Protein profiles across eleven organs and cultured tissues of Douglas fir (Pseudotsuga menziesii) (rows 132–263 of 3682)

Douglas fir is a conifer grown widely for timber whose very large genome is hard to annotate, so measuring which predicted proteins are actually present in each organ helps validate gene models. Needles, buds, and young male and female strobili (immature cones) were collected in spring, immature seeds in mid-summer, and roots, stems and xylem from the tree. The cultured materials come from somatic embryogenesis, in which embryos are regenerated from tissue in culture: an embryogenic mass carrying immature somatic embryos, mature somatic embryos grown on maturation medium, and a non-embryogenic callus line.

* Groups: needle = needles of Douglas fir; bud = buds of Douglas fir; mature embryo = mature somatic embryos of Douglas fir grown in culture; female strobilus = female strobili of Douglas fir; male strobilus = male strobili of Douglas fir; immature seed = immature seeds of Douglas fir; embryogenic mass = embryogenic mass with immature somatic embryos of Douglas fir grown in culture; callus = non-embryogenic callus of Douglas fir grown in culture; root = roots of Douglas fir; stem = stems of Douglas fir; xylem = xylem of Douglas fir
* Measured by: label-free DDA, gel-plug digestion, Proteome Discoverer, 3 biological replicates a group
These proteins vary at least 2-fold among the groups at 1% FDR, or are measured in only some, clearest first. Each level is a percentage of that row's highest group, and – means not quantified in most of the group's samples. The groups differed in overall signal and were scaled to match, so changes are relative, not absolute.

id,protein name,needle,bud,mature embryo,female strobilus,male strobilus,immature seed,embryogenic mass,callus,root,stem,xylem
PSME_00007734-RA,65-kDa microtubule-associated protein 6,<1,1,3,1,10,–,23,5,100,<1,–
PSME_00020498-RA,"phospho-2-dehydro-3-deoxyheptonate aldolase 1, chloroplastic-like",6,11,1,100,7,1,2,<1,3,14,7
PSME_00030911-RA,Nuclear transport factor 2 (NTF2) family protein,100,3,<1,5,4,–,<1,2,–,17,3
PSME_00011984-RA,40S ribosomal protein S18 isoform X1,54,100,48,95,35,49,23,10,64,26,<1
PSME_00017665-RA,serine--glyoxylate aminotransferase,100,<1,5,6,<1,6,–,5,<1,10,14
PSME_00034056-RA,omega-hydroxypalmitate O-feruloyl transferase-like isoform X2,25,66,2,62,100,1,3,2,<1,14,<1
PSME_00050341-RA,"photosystem I reaction center subunit VI, chloroplastic",100,1,–,2,<1,–,<1,<1,<1,26,2
PSME_00005255-RA,"ribulose-phosphate 3-epimerase, chloroplastic",100,2,<1,<1,<1,<1,<1,2,<1,17,–
PSME_00009806-RA,"zeaxanthin epoxidase, chloroplastic-like",100,12,<1,12,6,–,<1,<1,1,67,53
PSME_00000556-RA,aldehyde dehydrogenase family protein,35,<1,41,<1,4,100,3,<1,–,71,4
PSME_00000380-RA,histone H2B-like,4,100,75,58,7,34,32,12,12,3,<1
PSME_00000925-RA,L-ascorbate oxidase homolog isoform X1,<1,4,5,4,2,100,<1,13,19,2,<1
PSME_00056544-RA,dirigent protein 22-like,46,6,<1,8,6,–,–,2,–,100,42
PSME_00044840-RA,extensin-2 isoform X1,19,5,4,11,14,–,–,<1,63,78,100
PSME_00049067-RA,2-methylene-furan-3-one reductase-like,4,19,3,54,57,<1,–,25,76,100,75
PSME_00025735-RA,"50S ribosomal protein L11, chloroplastic isoform X2",100,20,3,23,8,<1,<1,1,<1,28,3
PSME_00016025-RA,peroxidase 12,30,14,<1,–,3,–,<1,26,<1,100,62
PSME_00031932-RA,"probable glucan endo-1,3-beta-glucosidase A6",16,28,4,31,24,<1,5,11,8,48,100
PSME_00012000-RA,dihydroflavonol-4-reductase,–,27,18,32,100,–,30,30,41,<1,–
PSME_00055637-RA,"heat shock protein, putative",5,3,83,3,8,100,1,6,11,17,82
PSME_00028954-RA,universal stress protein A-like protein-like,17,4,100,<1,47,59,18,4,3,14,46
PSME_00045055-RA,putative 4-hydroxy-4-methyl-2-oxoglutarate aldolase 3,100,81,38,48,33,91,<1,1,9,46,76
PSME_00050001-RA,bilirubin oxidase-like,60,3,<1,3,56,9,1,38,2,59,100
PSME_00025306-RA,probable calcium-binding protein CML49,–,<1,–,<1,<1,–,<1,100,–,<1,<1
PSME_00028718-RA,S-adenosylmethionine synthase 2,11,82,3,100,85,3,22,8,70,19,2
PSME_00031401-RA,probable quinone oxidoreductase,26,25,10,12,25,17,2,22,41,26,100
PSME_00036597-RA,"ATP-dependent Clp protease ATP-binding subunit clpA homolog CD4B, chloroplastic",100,10,6,13,7,7,5,6,6,21,1
PSME_00026577-RA,S-adenosylmethionine synthase 2,24,30,<1,23,100,–,4,12,18,5,4
PSME_00039570-RA,,<1,2,6,–,<1,–,67,100,<1,52,1
PSME_00033571-RA,glutamate--glyoxylate aminotransferase 1,38,2,31,6,3,100,5,7,2,8,1
PSME_00014088-RA,ATP synthase CF1 alpha subunit (chloroplast) (chloroplast),100,3,<1,10,3,–,1,2,2,26,4
PSME_00031028-RA,UDP-glucuronic acid decarboxylase 2-like,33,47,11,57,100,10,31,8,62,16,<1
PSME_00000124-RA,CCR4-NOT transcription complex subunit 10-B-like,<1,5,4,8,33,–,7,19,100,4,1
PSME_00043347-RA,vicilin-like antimicrobial peptides 2-2,–,–,100,–,2,100,<1,<1,–,–,<1
PSME_00049840-RA,heat shock protein 90-2-like,28,36,56,46,34,95,100,20,43,21,1
PSME_00029137-RA,not_annotated,1,2,–,<1,1,<1,–,<1,<1,19,100
PSME_00012705-RA,18.1 kDa class I heat shock protein-like,–,–,53,<1,2,100,<1,<1,<1,<1,–
PSME_00052688-RA,embryonic protein DC-8-like isoform X1,–,–,100,–,12,52,7,<1,–,–,<1
PSME_00026699-RA,vegetative cell wall protein gp1,–,–,15,–,–,100,<1,–,<1,–,–
PSME_00016325-RA,citrin precursor,–,<1,<1,–,–,100,<1,<1,<1,<1,<1
PSME_00001162-RA,sucrose synthase 2,100,21,80,17,11,31,57,58,17,41,<1
PSME_00015054-RA,"ATP-dependent zinc metalloprotease FTSH, chloroplastic",100,7,5,14,1,2,5,16,10,36,13
PSME_00017116-RA,lipase-like PAD4,100,12,<1,2,1,–,<1,9,3,13,–
PSME_00026727-RA,peroxidase 36-like,–,<1,4,–,<1,–,8,8,5,2,100
PSME_00056206-RA,"photosystem I reaction center subunit III, chloroplastic",100,4,–,7,2,–,–,–,–,16,<1
PSME_00042619-RA,laccase-12,–,<1,–,–,<1,–,–,1,<1,1,100
PSME_00031234-RA,"bifunctional 3-dehydroquinate dehydratase/shikimate dehydrogenase, chloroplastic-like",49,28,1,67,31,3,4,24,100,48,32
PSME_00007815-RA,"30S ribosomal protein 2, chloroplastic",100,14,3,18,6,<1,2,2,<1,19,4
PSME_00011509-RA,probable pyridoxal biosynthesis protein PDX1,3,22,4,24,25,100,6,1,15,<1,47
PSME_00033191-RA,"acetyl-coenzyme A carboxylase carboxyl transferase subunit alpha, chloroplastic",27,28,97,41,100,71,18,<1,31,12,2
PSME_00046428-RA,cinnamoyl-CoA reductase 1,30,11,<1,30,100,20,<1,3,4,24,9
PSME_00002688-RA,L-ascorbate oxidase homolog,<1,–,–,–,100,–,<1,<1,<1,<1,–
PSME_00042985-RA,purple acid phosphatase 23 isoform X1,–,–,<1,–,<1,<1,31,100,29,–,–
PSME_00019246-RA,"monodehydroascorbate reductase, chloroplastic isoform X1",100,6,16,3,7,2,19,30,3,20,9
PSME_00050402-RA,2-methylene-furan-3-one reductase,100,3,4,3,3,12,<1,1,–,21,11
PSME_00000350-RA,beta-fructofuranosidase 1-like,30,21,<1,24,19,–,30,54,77,37,100
PSME_00009246-RA,"probable glucan 1,3-alpha-glucosidase",18,34,100,69,19,86,74,1,26,22,1
PSME_00007202-RA,protein BONZAI 3,<1,3,100,6,10,60,37,16,3,18,<1
PSME_00031945-RA,NAD(P)-binding rossmann-fold protein,100,12,6,9,15,10,2,10,5,70,51
PSME_00020689-RA,lysosomal beta glucosidase,4,2,18,<1,2,8,100,12,39,1,–
PSME_00006772-RA,"ATP synthase delta chain, chloroplastic",100,<1,–,<1,<1,–,<1,<1,–,31,2
PSME_00013463-RA,"28 kDa ribonucleoprotein, chloroplastic-like",100,26,10,40,12,2,8,5,3,30,12
PSME_00033213-RA,serine carboxypeptidase-like 45,–,–,10,<1,–,9,100,3,1,–,–
PSME_00043969-RA,pectinesterase-like,–,<1,<1,1,2,8,<1,100,2,9,3
PSME_00043791-RA,Tubulin beta-1 chain,–,2,1,<1,2,–,<1,20,100,5,18
PSME_00041230-RA,beta-xylosidase/alpha-L-arabinofuranosidase 2,1,11,9,6,28,100,11,51,19,11,3
PSME_00047697-RA,ubiquitin-conjugating enzyme E2 27 isoform X1,7,22,14,21,38,100,4,1,12,7,21
PSME_00007302-RA,In2-1 protein,2,<1,13,2,4,3,53,38,36,31,100
PSME_00044624-RA,glutelin type-A 1-like,1,1,2,7,100,20,37,3,3,4,3
PSME_00049328-RA,peroxidase 4-like,2,–,1,–,2,100,<1,<1,<1,18,<1
PSME_00036730-RA,glutamate dehydrogenase 1,100,10,33,9,26,10,60,52,25,25,1
PSME_00056369-RA,"50S ribosomal protein L6, chloroplastic-like",100,15,9,24,<1,–,8,<1,<1,7,–
PSME_00003195-RA,photosystem II 44 kDa protein (chloroplast),100,2,–,14,1,–,<1,<1,–,22,1
PSME_00033307-RA,Serine carboxypeptidase-like 35,1,21,5,22,17,8,6,100,8,34,4
PSME_00015642-RA,staphylococcal nuclease domain-containing protein 1,15,31,55,59,47,100,85,22,36,18,2
PSME_00021898-RA,beta-D-xylosidase 4-like,10,4,100,2,71,70,52,28,54,2,13
PSME_00025197-RA,protein notum homolog,100,3,<1,11,3,2,<1,10,<1,37,7
PSME_00054524-RA,"chlorophyll a-b binding protein 151, chloroplastic",100,1,<1,6,<1,–,–,–,–,21,4
PSME_00013763-RA,chalcone synthase 1,<1,81,3,100,2,–,<1,–,57,<1,82
PSME_00017103-RA,,100,6,4,7,2,–,2,3,1,24,7
PSME_00030103-RA,"naringenin,2-oxoglutarate 3-dioxygenase-like",–,100,8,28,1,–,2,1,61,7,89
PSME_00005952-RA,"serine hydroxymethyltransferase, mitochondrial",100,4,–,6,6,2,3,2,5,18,2
PSME_00041186-RA,protein HOTHEAD-like isoform X1,<1,8,1,–,2,8,<1,<1,1,13,100
PSME_00001579-RA,,6,9,7,13,4,–,<1,5,4,100,4
PSME_00009938-RA,catalase isozyme 1-like,26,3,<1,4,12,4,4,100,44,25,1
PSME_00003123-RA,glucose and ribitol dehydrogenase homolog 1-like precursor,4,–,100,<1,22,33,<1,–,–,1,–
PSME_00011577-RA,GDSL esterase/lipase At2g04570-like,48,69,<1,100,10,–,3,3,–,17,11
PSME_00001299-RA,tetraspanin-8,–,11,12,21,19,58,100,31,22,<1,5
PSME_00001971-RA,"H(\+)-transporting atpase plant/fungi plasma membrane type, putative",48,54,3,100,67,4,4,1,3,58,–
PSME_00030813-RA,nuclear pore complex protein NUP50A,<1,66,<1,59,100,–,2,4,1,1,<1
PSME_00000777-RA,40S ribosomal protein S7-like,40,85,35,100,35,71,36,14,82,37,1
PSME_00040315-RA,26S proteasome regulatory subunit 4 homolog B,50,72,81,62,54,100,64,43,68,49,2
PSME_00008973-RA,,65,100,43,86,77,55,31,14,62,52,1
PSME_00004027-RA,"30S ribosomal protein S1, chloroplastic-like isoform X3",100,10,2,15,2,–,–,<1,–,13,2
PSME_00046146-RA,tryptophan synthase beta chain 1,100,6,4,4,3,5,12,12,3,17,2
PSME_00042690-RA,"calcium sensing receptor, chloroplastic",100,<1,–,8,–,16,–,–,–,7,<1
PSME_00012513-RA,glutamate decarboxylase 1,100,17,7,42,11,3,<1,4,16,72,8
PSME_00014937-RA,protein ASPARTIC PROTEASE IN GUARD CELL 2-like,2,3,–,10,2,–,–,5,<1,24,100
PSME_00047569-RA,"glucan endo-1,3-beta-glucosidase-like",100,<1,<1,<1,<1,–,<1,3,<1,3,<1
PSME_00015243-RA,ATP synthase CF1 epsilon chain (chloroplast),100,1,–,3,–,–,<1,<1,–,21,2
PSME_00030801-RA,glycine-rich RNA-binding protein GRP1A-like,18,93,19,74,54,6,14,2,19,55,100
PSME_00016462-RA,peroxidase 72-like,–,<1,<1,1,<1,–,7,100,<1,<1,–
PSME_00004931-RA,SGS domain-containing protein isoform 1,7,24,11,11,9,7,8,100,11,6,<1
PSME_00000476-RA,ATP-dependent chaperone ClpB,12,7,100,5,2,41,2,21,11,28,4
PSME_00009970-RA,vignain-like,–,<1,–,<1,100,–,–,<1,<1,–,–
PSME_00011482-RA,alpha-amylase-like,100,10,<1,–,2,2,4,3,3,33,2
PSME_00046263-RA,probable E3 ubiquitin-protein ligase ARI2,100,10,6,7,12,6,2,7,4,60,82
PSME_00000376-RA,probable histone H2B.1-like,4,100,65,80,16,51,19,12,7,3,1
PSME_00052764-RA,histone H2AX,15,11,100,<1,<1,<1,40,51,41,–,–
PSME_00000147-RA,aldo-keto reductase family 4 member C9,27,21,53,19,15,74,5,1,4,63,100
PSME_00037936-RA,BAG family molecular chaperone regulator 7-like,–,31,67,100,4,98,9,16,27,–,1
PSME_00005507-RA,peroxidase 12-like,–,<1,1,<1,–,–,73,100,23,–,–
PSME_00029388-RA,probable aldo-keto reductase 4,100,<1,<1,–,2,–,–,2,–,3,–
PSME_00035259-RA,short-chain dehydrogenase reductase 2a-like,–,–,<1,2,<1,100,<1,2,<1,–,<1
PSME_00023602-RA,"fructose-1,6-bisphosphatase, cytosolic",100,7,14,11,10,19,2,7,4,40,56
PSME_00004179-RA,coiled-coil domain-containing protein 18-like,64,63,85,100,40,74,7,<1,61,19,–
PSME_00003779-RA,protein SSUH2 homolog isoform X1,22,5,2,8,8,<1,6,9,10,48,100
PSME_00051057-RA,albumin-2 protein,80,25,40,30,75,50,5,2,6,100,60
PSME_00035461-RA,"probable ATP synthase 24 kDa subunit, mitochondrial",26,28,5,14,21,26,23,15,100,43,<1
PSME_00027664-RA,"fructose-1,6-bisphosphatase, chloroplastic",100,1,–,6,<1,–,–,–,–,19,–
PSME_00001072-RA,alcohol dehydrogenase-like,34,10,29,2,7,10,5,48,5,50,100
PSME_00040861-RA,superoxide dismutase,100,8,3,5,6,4,5,6,7,33,40
PSME_00024734-RA,UDP-arabinopyranose mutase 1,–,<1,11,<1,100,5,27,1,9,<1,–
PSME_00048322-RA,histone deacetylase complex subunit SAP18,36,100,5,45,16,3,3,4,4,26,2
PSME_00018788-RA,protochlorophyllide reductase,100,7,2,20,1,–,–,<1,–,14,9
PSME_00055648-RA,"small heat shock protein, chloroplastic-like",–,1,39,2,5,32,<1,2,1,–,100
PSME_00005196-RA,catalase isozyme 1-like,26,2,<1,3,11,4,4,100,37,23,1
PSME_00014971-RA,probable voltage-gated potassium channel subunit beta,100,30,46,43,26,75,26,35,48,22,2
PSME_00007932-RA,"presequence protease 1, chloroplastic/mitochondrial",100,10,7,13,7,5,10,6,5,28,3
PSME_00050468-RA,germin-like protein 12-2,17,6,2,5,5,3,3,1,100,21,–
PSME_00015897-RA,60S ribosomal protein L23,56,100,56,77,69,50,40,32,72,50,2
PSME_00011989-RA,histone deacetylase HDT2-like,2,18,56,9,18,19,100,41,2,4,2